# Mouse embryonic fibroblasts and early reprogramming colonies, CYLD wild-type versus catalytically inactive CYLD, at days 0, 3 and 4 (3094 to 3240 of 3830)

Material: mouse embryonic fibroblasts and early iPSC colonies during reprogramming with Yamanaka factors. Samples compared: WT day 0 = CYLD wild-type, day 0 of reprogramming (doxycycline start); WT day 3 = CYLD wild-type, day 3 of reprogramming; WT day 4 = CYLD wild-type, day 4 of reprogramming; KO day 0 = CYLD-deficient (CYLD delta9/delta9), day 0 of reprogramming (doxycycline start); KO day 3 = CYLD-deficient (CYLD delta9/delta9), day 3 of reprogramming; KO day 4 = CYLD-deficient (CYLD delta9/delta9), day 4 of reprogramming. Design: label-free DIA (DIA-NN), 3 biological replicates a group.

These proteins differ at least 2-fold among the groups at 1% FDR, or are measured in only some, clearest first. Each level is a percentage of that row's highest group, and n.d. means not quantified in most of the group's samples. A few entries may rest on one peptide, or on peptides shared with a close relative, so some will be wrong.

Gene name,Protein id,WT day 0,WT day 3,WT day 4,KO day 0,KO day 3,KO day 4
Myl6,Q60605,48,38,34,100,48,29
Atrnl1,Q6A051,51,n.d.,n.d.,100,36,33
Bin3,Q9JI08,100,76,51,n.d.,42,35
Supt7l,Q9CZV5,97,27,n.d.,100,74,73
Clcn4,Q61418,63,38,44,100,78,60
Acot13,Q9CQR4,41,67,76,63,100,60
Q9CRC3,Q9CRC3,37,100,96,n.d.,40,30
Rab6a,P35279,65,48,64,100,77,81
Map2k2,Q63932,53,84,100,42,69,67
Znf692,Q3U381,n.d.,84,n.d.,n.d.,34,100
Sigirr,Q9JLZ8,n.d.,36,100,n.d.,32,40
Atp5mj,P56379,46,40,53,92,100,80
Cep43,Q66JX5,99,68,74,100,47,38
Psmd5,Q8BJY1,93,83,100,51,68,47
Mta3,Q924K8,48,67,74,96,97,100
Ptdss2,Q9Z1X2,76,42,46,100,54,66
Otulin,Q3UCV8,40,93,100,33,59,53
Smyd3,Q9CWR2,91,87,92,39,100,86
Ythdf3/Ythdf2,Q8BYK6,100,64,69,65,45,39
Slit3,Q9WVB4,95,31,45,100,91,45
Atp5me,Q06185,88,49,51,93,99,100
Dhrs4,Q99LB2,100,39,47,92,66,73
Nus1,Q99LJ8,53,37,35,100,54,69
Gabpa,Q00422,59,100,71,34,50,72
Cstf2t,Q8C7E9,n.d.,53,30,84,72,100
Card19,Q9D1I2,70,28,50,100,83,47
Kif13a,Q9EQW7,41,89,100,38,71,56
Dpcd,Q8BPA8,n.d.,93,100,n.d.,40,47
Syne3,Q4FZC9,82,42,46,100,59,63
Sec61a2,Q9JLR1,42,46,48,58,88,100
Sgce,O70258,69,n.d.,n.d.,100,43,n.d.
Arf5,P84084,77,64,100,43,65,41
Kifbp,Q6ZPU9,100,68,78,54,57,49
Emg1,O35130,50,50,60,58,82,100
Cdk5rap1,Q8BTW8,45,67,49,52,77,100
Cbx8,Q9QXV1,84,53,42,100,54,59
Tmem184b,Q8BG09,71,34,33,100,47,40
Rpusd4,Q9CWX4,41,69,62,74,77,100
Vti1a,O89116,32,100,83,91,75,82
Hyal2,O35632,57,45,37,100,68,73
Cct5,P80316,49,100,80,41,63,56
Cdc42se1,Q8BHL7,88,55,54,100,49,54
Znf148,Q61624,67,52,48,100,72,80
Rab5c,P35278,82,49,57,100,75,73
Cip2a,Q8BWY9,72,100,76,38,55,65
Cct3,P80318,53,100,94,48,68,65
Uqcc4,Q6RUT7,98,42,53,100,77,82
Dnajc19,Q9CQV7,81,46,53,89,100,100
Smco4,Q9JIS3,47,50,n.d.,100,86,48
Cbx3,P23198,39,58,50,100,68,66
Pafah1b3,Q61205,66,98,100,35,92,58
Atg7,Q9D906,44,92,100,63,99,85
Znf574,Q8BY46,n.d.,65,45,93,88,100
Camkk1,Q8VBY2,37,n.d.,n.d.,100,51,38
Fbxo30,Q8BJL1,97,92,100,47,61,72
Rab1a/Rab1b,P62821,67,42,56,100,87,72
Bcar1,Q61140,100,79,89,43,54,41
Mark4,Q8CIP4,100,65,82,37,42,30
Dcbld2,Q91ZV3,42,32,38,100,37,47
Nup35,Q8R4R6,70,53,49,81,90,100
Nudt12,Q9DCN1,n.d.,90,100,45,75,90
Tbrg4,Q91YM4,48,62,68,58,83,100
Trim56,Q80VI1,100,47,69,91,56,57
Nt5c3b,Q3UFY7,79,100,84,47,61,50
Erlin1,Q91X78,68,50,46,100,83,93
Slc25a20,Q9Z2Z6,61,38,52,97,100,92
Atp6ap1,Q9R1Q9,64,47,51,90,90,100
Chm,Q9QXG2,53,90,100,41,47,47
Dgkz,Q80UP3,100,99,100,n.d.,57,46
Tmed5,Q9CXE7,79,46,55,94,100,86
Tox2,A2A472,100,37,58,85,55,44
Fdxr,Q61578,43,58,58,54,100,96
Zfr,O88532,97,47,49,100,61,68
Arhgap33,Q80YF9,97,59,77,100,43,n.d.
Nptn,P97300,87,44,61,100,90,94
Ghitm,Q91VC9,53,44,55,86,100,73
Nup58,Q8R332,47,51,52,78,100,99
Lrch1,P62046,n.d.,53,100,n.d.,29,38
Lrrc41,Q8K1C9,100,96,93,51,54,50
Pef1,Q8BFY6,39,70,78,47,91,100
Arl14ep,Q8BIX3,35,51,48,61,100,85
Shoc2,O88520,75,100,77,40,50,43
Zfp266,E9Q2S7,n.d.,58,38,65,94,100
Mettl7a1,Q8C6B0,31,86,96,54,100,76
Zfp37,P17141,100,29,46,93,n.d.,n.d.
Parp3,Q3ULW8,100,40,71,73,57,44
Strap,Q9Z1Z2,46,100,94,45,66,59
Tarbp1,E9Q368,36,100,71,49,49,61
Sulf1,Q8K007,41,n.d.,n.d.,100,30,n.d.
Lancl1,O89112,98,100,95,45,63,61
Ado,Q6PDY2,64,100,92,44,56,46
Patz1,Q5NBY9,37,69,51,43,72,100
Klc4,Q9DBS5,42,85,100,33,55,51
Aldh4a1,Q8CHT0,56,41,47,70,100,96
Mcc,E9PWI3,100,64,55,93,40,55
Dnajc15,Q78YY6,45,75,74,50,89,100
Txnl1,Q8CDN6,53,100,100,46,66,66
Sacm1l,Q9EP69,79,45,49,100,86,80
Dctpp1,Q9QY93,n.d.,100,87,n.d.,32,48
Vmn1r193,I7HIK1,57,44,49,100,53,55
Zscan21/Zfp62,Q07231,48,82,73,77,87,100
Smg1,Q8BKX6,96,100,97,49,61,56
Polr3g,Q6NXY9,n.d.,100,56,n.d.,36,56
Magee1,Q6PCZ4,100,49,56,64,30,n.d.
Mrpl54,Q9CPW3,47,60,66,100,89,100
Fnbp1l,Q8K012,75,61,100,50,n.d.,n.d.
Cdkal1,Q91WE6,73,62,49,100,81,93
Znf787,Q8BIF9,100,69,76,84,47,54
Acsf3,Q3URE1,45,67,84,86,100,99
Vezf1,Q5SXC4,87,45,42,100,71,95
Tm9sf1,Q9DBU0,69,44,40,100,85,71
Bcat2,O35855,67,46,57,80,97,100
Gcc1,Q9D4H2,100,33,39,74,56,56
Ubac2,Q8R1K1,71,42,45,100,65,57
Pafah1b2,Q61206,61,100,98,34,52,44
Nt5e,Q61503,n.d.,70,100,n.d.,57,37
Cracdl,E9Q3M9,71,35,47,100,61,50
B3galnt1,Q920V1,n.d.,65,32,29,100,79
Nubpl,Q9CWD8,56,39,44,67,85,100
Ano1,Q8BHY3,59,85,100,47,90,95
Psme2,P97372,100,66,85,53,65,43
Tagln2,Q9WVA4,93,100,100,37,53,41
Atpsckmt,Q9D1Z3,95,34,36,75,100,72
Pabpc2,G5E8X2,45,88,75,52,100,79
Hira,Q61666,46,63,45,84,79,100
Raph1,F2Z3U3,100,85,86,56,49,58
Fra10ac1,Q8BP78,62,100,91,62,38,46
Mrps34,Q9JIK9,52,48,55,69,90,100
Herpud1,Q9JJK5,61,52,37,100,55,53
Arfip2,Q8K221,80,100,78,n.d.,60,39
Gtf2f2,Q8R0A0,75,90,100,49,53,59
Aco2,Q99KI0,49,53,49,100,90,82
Vps13c,Q8BX70,100,72,80,76,51,47
Pdcl,Q9DBX2,55,88,100,43,62,67
Apip,Q9WVQ5,57,100,100,58,44,41
Spg11,Q3UHA3,78,41,34,100,56,44
Dhps,Q3TXU5,33,100,73,30,46,51
Tmed2,Q9R0Q3,59,47,48,84,100,84
Tanc1,Q0VGY8,90,74,100,86,59,48
Flt1,P35969,84,40,n.d.,100,81,58
Dpy19l3,Q71B07,72,47,55,93,100,97
Adck5,Q80V03,n.d.,51,38,85,100,86
Cct4,P80315,53,100,85,47,78,67
Snrpf,P62307,41,99,92,64,80,100
Fbxl20,Q9CZV8,45,42,49,100,99,85
Sh3bp1,P55194,100,72,76,66,47,36
Tinf2,Q9QXG9,44,66,63,54,84,100